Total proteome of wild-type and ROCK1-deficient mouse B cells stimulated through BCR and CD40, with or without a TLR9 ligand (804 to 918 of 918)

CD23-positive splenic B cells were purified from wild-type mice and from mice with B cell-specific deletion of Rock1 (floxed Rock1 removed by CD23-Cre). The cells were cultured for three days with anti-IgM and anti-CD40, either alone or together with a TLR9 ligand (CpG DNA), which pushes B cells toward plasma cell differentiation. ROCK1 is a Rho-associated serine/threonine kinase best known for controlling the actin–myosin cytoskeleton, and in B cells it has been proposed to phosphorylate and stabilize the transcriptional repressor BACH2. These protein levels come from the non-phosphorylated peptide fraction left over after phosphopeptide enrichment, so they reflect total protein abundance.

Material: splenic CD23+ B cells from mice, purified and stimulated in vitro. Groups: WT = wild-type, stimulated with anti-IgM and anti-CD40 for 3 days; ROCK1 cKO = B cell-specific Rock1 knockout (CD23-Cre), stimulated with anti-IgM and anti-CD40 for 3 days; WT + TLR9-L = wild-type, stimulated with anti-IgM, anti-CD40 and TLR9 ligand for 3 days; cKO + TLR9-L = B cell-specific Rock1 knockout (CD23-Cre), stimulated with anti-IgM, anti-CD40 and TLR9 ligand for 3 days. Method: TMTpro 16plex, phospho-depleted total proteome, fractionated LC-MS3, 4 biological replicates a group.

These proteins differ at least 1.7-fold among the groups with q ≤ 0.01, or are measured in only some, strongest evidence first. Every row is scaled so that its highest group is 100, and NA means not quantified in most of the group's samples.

  Nqo1, Nqo1 protein [Q99KL8] [WT = 83, ROCK1 cKO = 100, WT + TLR9-L = 45, cKO + TLR9-L = 45]
  Eif4ebp1, Eukaryotic translation initiation factor 4E-binding protein 1 [Q60876] [WT = 53, ROCK1 cKO = 44, WT + TLR9-L = 100, cKO + TLR9-L = 84]
  Xaf1, Xaf1 [A0A6G7MAJ9] [WT = 100, ROCK1 cKO = 84, WT + TLR9-L = 59, cKO + TLR9-L = 54]
  Bmi1, Polycomb complex protein BMI-1 [Q2LC58] [WT = 100, ROCK1 cKO = 97, WT + TLR9-L = 57, cKO + TLR9-L = 60]
  Gnb4, Guanine nucleotide-binding protein subunit beta-4 [P29387] [WT = 56, ROCK1 cKO = 62, WT + TLR9-L = 91, cKO + TLR9-L = 100]
  Gpatch2, G patch domain-containing protein 2 [Q7TQC7] [WT = 33, ROCK1 cKO = 84, WT + TLR9-L = 50, cKO + TLR9-L = 100]
  Naaa, Ceramidase [Q3V023] [WT = 63, ROCK1 cKO = 57, WT + TLR9-L = 100, cKO + TLR9-L = 82]
  Zbed5, Zinc finger, BED type-containing 5 [D3Z5B1] [WT = 56, ROCK1 cKO = 55, WT + TLR9-L = 95, cKO + TLR9-L = 100]
  Tmem9, Proton-transporting V-type ATPase complex assembly regulator TMEM9 [Q9CR23] [WT = 61, ROCK1 cKO = 54, WT + TLR9-L = 93, cKO + TLR9-L = 100]
  Cd79b, B-cell antigen receptor complex-associated protein beta chain [B1ARJ9] [WT = 66, ROCK1 cKO = 56, WT + TLR9-L = 100, cKO + TLR9-L = 89]
  1110065P20Rik, RIKEN cDNA 1110065P20 gene [V9GXF1] [WT = 100, ROCK1 cKO = 95, WT + TLR9-L = 53, cKO + TLR9-L = 65]
  Ndufb11, NADH dehydrogenase [ubiquinone] 1 beta subcomplex subunit 11, mitochondrial [O09111] [WT = 100, ROCK1 cKO = 88, WT + TLR9-L = 66, cKO + TLR9-L = 53]
  Cdkn2d, Cyclin-dependent kinase 4 inhibitor D [A0A1L1SRJ2] [WT = 44, ROCK1 cKO = 49, WT + TLR9-L = 82, cKO + TLR9-L = 100]
  Tmem19, Transmembrane protein 19 [Q91W52] [WT = 94, ROCK1 cKO = 100, WT + TLR9-L = 56, cKO + TLR9-L = 62]
  Ckap2, Cytoskeleton-associated protein 2 [Q3V1H1] [WT = 82, ROCK1 cKO = 100, WT + TLR9-L = 52, cKO + TLR9-L = 58]
  Rbm3, RNA-binding protein 3 [Q8BG13] [WT = 95, ROCK1 cKO = 100, WT + TLR9-L = 44, cKO + TLR9-L = 62]
  Camkk1, Calcium/calmodulin-dependent protein kinase kinase 1 [Q8VBY2] [WT = 62, ROCK1 cKO = 56, WT + TLR9-L = 100, cKO + TLR9-L = 83]
  Selenot, Thioredoxin reductase-like selenoprotein T [P62342] [WT = 66, ROCK1 cKO = 55, WT + TLR9-L = 100, cKO + TLR9-L = 83]
  Arhgap11a, Rho GTPase-activating protein 11A [Q80Y19] [WT = 85, ROCK1 cKO = 100, WT + TLR9-L = 58, cKO + TLR9-L = 56]
  Gramd4, GRAM domain-containing protein 4 [Q8CB44] [WT = 62, ROCK1 cKO = 54, WT + TLR9-L = 100, cKO + TLR9-L = 86]
  Surf1, SURF1-like protein [A0A0A6YVR9] [WT = 100, ROCK1 cKO = 96, WT + TLR9-L = 57, cKO + TLR9-L = 59]
  Pdss1, All trans-polyprenyl-diphosphate synthase PDSS1 [Q33DR2] [WT = 56, ROCK1 cKO = 61, WT + TLR9-L = 100, cKO + TLR9-L = 98]
  Ca2, Carbonic anhydrase 2 [P00920] [WT = 54, ROCK1 cKO = 62, WT + TLR9-L = 83, cKO + TLR9-L = 100]
  Syngr2, Synaptogyrin-2 [O55101] [WT = 94, ROCK1 cKO = 100, WT + TLR9-L = 55, cKO + TLR9-L = 57]
  Suclg2, Succinate--CoA ligase [GDP-forming] subunit beta, mitochondrial [Q9Z2I8] [WT = 67, ROCK1 cKO = 54, WT + TLR9-L = 100, cKO + TLR9-L = 95]
  Ces2c, Acylcarnitine hydrolase [Q91WG0] [WT = 89, ROCK1 cKO = 100, WT + TLR9-L = 42, cKO + TLR9-L = 47]
  Zbtb45, Zinc finger and BTB domain-containing protein 45 [Q52KG4] [WT = 90, ROCK1 cKO = 100, WT + TLR9-L = 52, cKO + TLR9-L = 60]
  Ly6e, Lymphocyte antigen 6E [A0A087WQ65] [WT = 100, ROCK1 cKO = 79, WT + TLR9-L = 75, cKO + TLR9-L = 54]
  Q9CY06, GLOBIN domain-containing protein [WT = 55, ROCK1 cKO = 59, WT + TLR9-L = 95, cKO + TLR9-L = 100]
  Slc25a17, Peroxisomal membrane protein PMP34 [O70579] [WT = 60, ROCK1 cKO = 58, WT + TLR9-L = 100, cKO + TLR9-L = 94]
  Isoc2b, Isochorismatase domain-containing protein 2B [Q9DCC7] [WT = 100, ROCK1 cKO = 92, WT + TLR9-L = 57, cKO + TLR9-L = 61]
  Sfi1, Protein SFI1 homolog [Q3UZY0] [WT = 89, ROCK1 cKO = 100, WT + TLR9-L = 58, cKO + TLR9-L = 55]
  Dynlt1, Dynein light chain Tctex-type 1 [P51807] [WT = 61, ROCK1 cKO = 57, WT + TLR9-L = 100, cKO + TLR9-L = 92]
  Knl1, Outer kinetochore KNL1 complex subunit KNL1 [Q66JQ7] [WT = 81, ROCK1 cKO = 100, WT + TLR9-L = 54, cKO + TLR9-L = 55]
  I6L991, Ig-like domain-containing protein [WT = 60, ROCK1 cKO = 53, WT + TLR9-L = 86, cKO + TLR9-L = 100]
  Gbp11, Predicted gene, EG634650 [Q2TA93] [WT = 100, ROCK1 cKO = 75, WT + TLR9-L = 64, cKO + TLR9-L = 58]
  Cited2, Cbp/p300-interacting transactivator 2 [O35740] [WT = 96, ROCK1 cKO = 100, WT + TLR9-L = 49, cKO + TLR9-L = 52]
  Lgals1, Galectin-1 [P16045] [WT = 50, ROCK1 cKO = 62, WT + TLR9-L = 92, cKO + TLR9-L = 100]
  Ndfip1, NEDD4 family-interacting protein 1 [A0A494BAA4] [WT = 72, ROCK1 cKO = 100, WT + TLR9-L = 47, cKO + TLR9-L = 58]
  Entpd6, Ectonucleoside triphosphate diphosphohydrolase 6 [Q3U0P5] [WT = 100, ROCK1 cKO = 88, WT + TLR9-L = 53, cKO + TLR9-L = 39]
  Csrp1, Cysteine and glycine-rich protein 1 [P97315] [WT = 100, ROCK1 cKO = 80, WT + TLR9-L = 57, cKO + TLR9-L = 54]
  Nemp1, Uncharacterized protein [Q3V0Q3] [WT = 98, ROCK1 cKO = 100, WT + TLR9-L = 62, cKO + TLR9-L = 54]
  Slbp, Uncharacterized protein [Q3U4T7] [WT = 100, ROCK1 cKO = 91, WT + TLR9-L = 57, cKO + TLR9-L = 55]
  Lpcat4, Lysophospholipid acyltransferase LPCAT4 [Q6NVG1] [WT = 50, ROCK1 cKO = 65, WT + TLR9-L = 85, cKO + TLR9-L = 100]
  Q7TS98, Anti-colorectal carcinoma light chain [WT = 60, ROCK1 cKO = 57, WT + TLR9-L = 100, cKO + TLR9-L = 96]
  Nid1, Nidogen-1 [P10493] [WT = 86, ROCK1 cKO = 100, WT + TLR9-L = 50, cKO + TLR9-L = 67]
  Lpin1, Phosphatidate phosphatase LPIN1 [Q91ZP3] [WT = 63, ROCK1 cKO = 55, WT + TLR9-L = 100, cKO + TLR9-L = 95]
  Smad5, Mothers against decapentaplegic homolog [Q9CRR7] [WT = 57, ROCK1 cKO = 62, WT + TLR9-L = 83, cKO + TLR9-L = 100]
  Ppip5k1, Inositol hexakisphosphate and diphosphoinositol-pentakisphosphate kinase 1 [A2ARP1] [WT = 65, ROCK1 cKO = 53, WT + TLR9-L = 100, cKO + TLR9-L = 93]
  Oas3, 2'-5'-oligoadenylate synthase 3 [Q8VI93] [WT = 52, ROCK1 cKO = 57, WT + TLR9-L = 100, cKO + TLR9-L = 100]
  Agpat4, 1-acyl-sn-glycerol-3-phosphate acyltransferase delta [Q8K4X7] [WT = 62, ROCK1 cKO = 56, WT + TLR9-L = 94, cKO + TLR9-L = 100]
  Fn1, Fibronectin [A0A087WS56] [WT = 100, ROCK1 cKO = 74, WT + TLR9-L = 40, cKO + TLR9-L = 44]
  Gstt3, Glutathione S-transferase theta-3 [Q99L20] [WT = 59, ROCK1 cKO = 58, WT + TLR9-L = 99, cKO + TLR9-L = 100]
  Tpcn2, Two pore calcium channel protein 2 [A0A140LIA1] [WT = 100, ROCK1 cKO = 96, WT + TLR9-L = 64, cKO + TLR9-L = 54]
  Chpf, Chondroitin sulfate synthase 2 [Q6IQX7] [WT = 100, ROCK1 cKO = 100, WT + TLR9-L = 54, cKO + TLR9-L = 58]
  Q8BTD0, C2H2-type domain-containing protein [WT = 100, ROCK1 cKO = 94, WT + TLR9-L = 57, cKO + TLR9-L = 67]
  Napsa, Peptidase A1 domain-containing protein [Q3TDT8] [WT = 59, ROCK1 cKO = 57, WT + TLR9-L = 79, cKO + TLR9-L = 100]
  Plbd1, Phospholipase B-like [A0A0R4J0B2] [WT = 63, ROCK1 cKO = 48, WT + TLR9-L = 100, cKO + TLR9-L = 83]
  Q53VP8, Kappa chain [WT = 52, ROCK1 cKO = 57, WT + TLR9-L = 73, cKO + TLR9-L = 100]
  Pyhin1, Pyrin and HIN domain-containing protein 1 [Q8BV49] [WT = 100, ROCK1 cKO = 87, WT + TLR9-L = 60, cKO + TLR9-L = 56]
  Pecam1, Uncharacterized protein [Q8CAW4] [WT = 72, ROCK1 cKO = 56, WT + TLR9-L = 100, cKO + TLR9-L = 80]
  Bax, Uncharacterized protein [Q544Z6] [WT = 54, ROCK1 cKO = 59, WT + TLR9-L = 84, cKO + TLR9-L = 100]
  Apobec2, C->U-editing enzyme APOBEC-2 [Q9WV35] [WT = 97, ROCK1 cKO = 100, WT + TLR9-L = 49, cKO + TLR9-L = 53]
  Snap23, Synaptosomal-associated protein 23 [O09044] [WT = 63, ROCK1 cKO = 52, WT + TLR9-L = 100, cKO + TLR9-L = 88]
  Tspan2, Tetraspanin [Q8C0C9] [WT = 87, ROCK1 cKO = 100, WT + TLR9-L = 58, cKO + TLR9-L = 56]
  St6gal1, Beta-galactoside alpha-2,6-sialyltransferase 1 [Q64685] [WT = 55, ROCK1 cKO = 59, WT + TLR9-L = 90, cKO + TLR9-L = 100]
  Meaf6, Chromatin modification-related protein MEAF6 [Q2VPQ9] [WT = 98, ROCK1 cKO = 100, WT + TLR9-L = 57, cKO + TLR9-L = 65]
  Pdcd1, Programmed cell death protein 1 [Q02242] [WT = 85, ROCK1 cKO = 100, WT + TLR9-L = 46, cKO + TLR9-L = 59]
  Shtn1, Shootin-1 [Q8K2Q9] [WT = 45, ROCK1 cKO = 50, WT + TLR9-L = 100, cKO + TLR9-L = 96]
  Cd44, CD44 antigen [A2APM3] [WT = 50, ROCK1 cKO = 53, WT + TLR9-L = 91, cKO + TLR9-L = 100]
  Trim30d, Tripartite motif-containing 30D [E9PWL0] [WT = 100, ROCK1 cKO = 81, WT + TLR9-L = 60, cKO + TLR9-L = 56]
  Pstpip2, Pstpip2 protein [Q4FJU4] [WT = 100, ROCK1 cKO = 77, WT + TLR9-L = 57, cKO + TLR9-L = 62]
  Clptm1, Putative lipid scramblase CLPTM1 [Q8VBZ3] [WT = 93, ROCK1 cKO = 100, WT + TLR9-L = 56, cKO + TLR9-L = 56]
  Fignl1, Fidgetin-like protein 1 [Q8BPY9] [WT = 80, ROCK1 cKO = 100, WT + TLR9-L = 56, cKO + TLR9-L = 60]
  Znf428, Zinc finger protein 428 [Q8C1M2] [WT = 100, ROCK1 cKO = 92, WT + TLR9-L = 52, cKO + TLR9-L = 63]
  Ms4a1, B-lymphocyte antigen CD20 [P19437] [WT = 80, ROCK1 cKO = 100, WT + TLR9-L = 51, cKO + TLR9-L = 61]
  Cd9, CD9 antigen [P40240] [WT = 80, ROCK1 cKO = 100, WT + TLR9-L = 50, cKO + TLR9-L = 57]
  Il2ra, Interleukin-2 receptor subunit alpha [Q8C2H9] [WT = 85, ROCK1 cKO = 100, WT + TLR9-L = 55, cKO + TLR9-L = 63]
  Lmo2, Rhombotin-2 [A2BHP5] [WT = 60, ROCK1 cKO = 56, WT + TLR9-L = 100, cKO + TLR9-L = 94]
  Stmn1, Stathmin [Q91XT3] [WT = 93, ROCK1 cKO = 100, WT + TLR9-L = 49, cKO + TLR9-L = 56]
  Ubiad1, UbiA prenyltransferase domain-containing protein 1 [Q9DC60] [WT = 96, ROCK1 cKO = 100, WT + TLR9-L = 54, cKO + TLR9-L = 63]
  Mical2, [F-actin]-monooxygenase MICAL2 [Q8BML1] [WT = 54, ROCK1 cKO = 63, WT + TLR9-L = 100, cKO + TLR9-L = 91]
  Mtfr1l, Mitochondrial fission regulator 1-like [Q9CWE0] [WT = 64, ROCK1 cKO = 57, WT + TLR9-L = 100, cKO + TLR9-L = 94]
  Srsf2, Serine/arginine-rich splicing factor 2 [Q8C671] [WT = 49, ROCK1 cKO = 100, WT + TLR9-L = 46, cKO + TLR9-L = 90]
  Jaml, Junctional adhesion molecule-like [Q80UL9] [WT = 91, ROCK1 cKO = 100, WT + TLR9-L = 48, cKO + TLR9-L = 51]
  Zfp512b, Zinc finger protein 512B [B7ZCR6] [WT = 84, ROCK1 cKO = 100, WT + TLR9-L = 55, cKO + TLR9-L = 75]
  Myl12a, Myosin, light chain 12A, regulatory, non-sarcomeric [Q6ZWQ9] [WT = 63, ROCK1 cKO = 100, WT + TLR9-L = 52, cKO + TLR9-L = 85]
  Niban3, Niban apoptosis regulator 3 [D3YZB0] [WT = 100, ROCK1 cKO = 96, WT + TLR9-L = 58, cKO + TLR9-L = 63]
  H60a, Histocompatibility antigen 60a [Q3TDZ7] [WT = 47, ROCK1 cKO = 54, WT + TLR9-L = 86, cKO + TLR9-L = 100]
  Selplg, Uncharacterized protein [Q3U0F1] [WT = 58, ROCK1 cKO = 57, WT + TLR9-L = 100, cKO + TLR9-L = 99]
  Mcm10, Protein MCM10 homolog [Q0VBD2] [WT = 89, ROCK1 cKO = 100, WT + TLR9-L = 56, cKO + TLR9-L = 63]
  Kgd4, Alpha-ketoglutarate dehydrogenase component 4 [Q9CQX8] [WT = 65, ROCK1 cKO = 100, WT + TLR9-L = 51, cKO + TLR9-L = 65]
  Rasa4, Ras GTPase-activating protein 4 [Q6PFQ7] [WT = 69, ROCK1 cKO = 58, WT + TLR9-L = 100, cKO + TLR9-L = 96]
  Jpt1, Jupiter microtubule associated homolog 1 [P97825] [WT = 87, ROCK1 cKO = 100, WT + TLR9-L = 58, cKO + TLR9-L = 68]
  Rpl27, Large ribosomal subunit protein eL27 [P61358] [WT = 56, ROCK1 cKO = 71, WT + TLR9-L = 71, cKO + TLR9-L = 100]
  Slfn5, Schlafen family member 5 [Q8CBA2] [WT = 61, ROCK1 cKO = 50, WT + TLR9-L = 100, cKO + TLR9-L = 93]
  Aldoart1, Fructose-bisphosphate aldolase [Q9CPQ9] [WT = 45, ROCK1 cKO = 44, WT + TLR9-L = 78, cKO + TLR9-L = 100]
  Ccsap, Centriole, cilia and spindle-associated protein [Q8QZT2] [WT = 100, ROCK1 cKO = 98, WT + TLR9-L = 58, cKO + TLR9-L = 71]
  Bspry, B box and SPRY domain-containing protein [Q80YW5] [WT = 56, ROCK1 cKO = 64, WT + TLR9-L = 100, cKO + TLR9-L = 90]
  Uqcc3, Ubiquinol-cytochrome-c reductase complex assembly factor 3 [Q8K2T4] [WT = 79, ROCK1 cKO = 53, WT + TLR9-L = 100, cKO + TLR9-L = 83]
  Tipin, TIMELESS-interacting protein [Q91WA1] [WT = 90, ROCK1 cKO = 100, WT + TLR9-L = 54, cKO + TLR9-L = 50]
  Laptm5, Uncharacterized protein [Q3UD11] [WT = 55, ROCK1 cKO = 75, WT + TLR9-L = 77, cKO + TLR9-L = 100]
  Lrif1, Ligand-dependent nuclear receptor-interacting factor 1 [Q8CDD9] [WT = 100, ROCK1 cKO = 63, WT + TLR9-L = 54, cKO + TLR9-L = 52]
  Cr2, Complement receptor type 2 [A0A1B0GS59] [WT = 100, ROCK1 cKO = 72, WT + TLR9-L = 55, cKO + TLR9-L = 54]
  Supt4h1b, Transcription elongation factor SPT4-B [Q9Z199] [WT = 92, ROCK1 cKO = 100, WT + TLR9-L = 54, cKO + TLR9-L = 67]
  Pkp4, Plakophilin-4 [A2AS47] [WT = 86, ROCK1 cKO = 100, WT + TLR9-L = 56, cKO + TLR9-L = 64]
  Tmem106b, Transmembrane protein 106B [Q80X71] [WT = 55, ROCK1 cKO = 58, WT + TLR9-L = 75, cKO + TLR9-L = 100]
  Natd1, Protein NATD1 [Q9DBW3] [WT = 60, ROCK1 cKO = 57, WT + TLR9-L = 82, cKO + TLR9-L = 100]
  Gorasp1, Golgi reassembly-stacking protein 1 [Q91X51] [WT = 76, ROCK1 cKO = 62, WT + TLR9-L = 100, cKO + TLR9-L = 56]
  Nlrx1, NLR family member X1 [Q3TL44] [WT = 87, ROCK1 cKO = 100, WT + TLR9-L = 57, cKO + TLR9-L = 75]
  Sypl, Synaptophysin-like protein [D6RFU9] [WT = 56, ROCK1 cKO = 55, WT + TLR9-L = 100, cKO + TLR9-L = 83]
  H2-Eb, MHC class II [O02907] [WT = 91, ROCK1 cKO = 67, WT + TLR9-L = 100, cKO + TLR9-L = 56]
  Trim12a, Tripartite motif-containing protein 12A [A0A0R4J1B5] [WT = 83, ROCK1 cKO = 100, WT + TLR9-L = 56, cKO + TLR9-L = 67]
  Bod1, 2310022M17Rik protein [Q08EE0] [WT = 81, ROCK1 cKO = 100, WT + TLR9-L = 54, cKO + TLR9-L = 75]
  Zxdc, Zinc finger protein ZXDC [Q8C8V1] [WT = 64, ROCK1 cKO = 100, WT + TLR9-L = 57, cKO + TLR9-L = 89]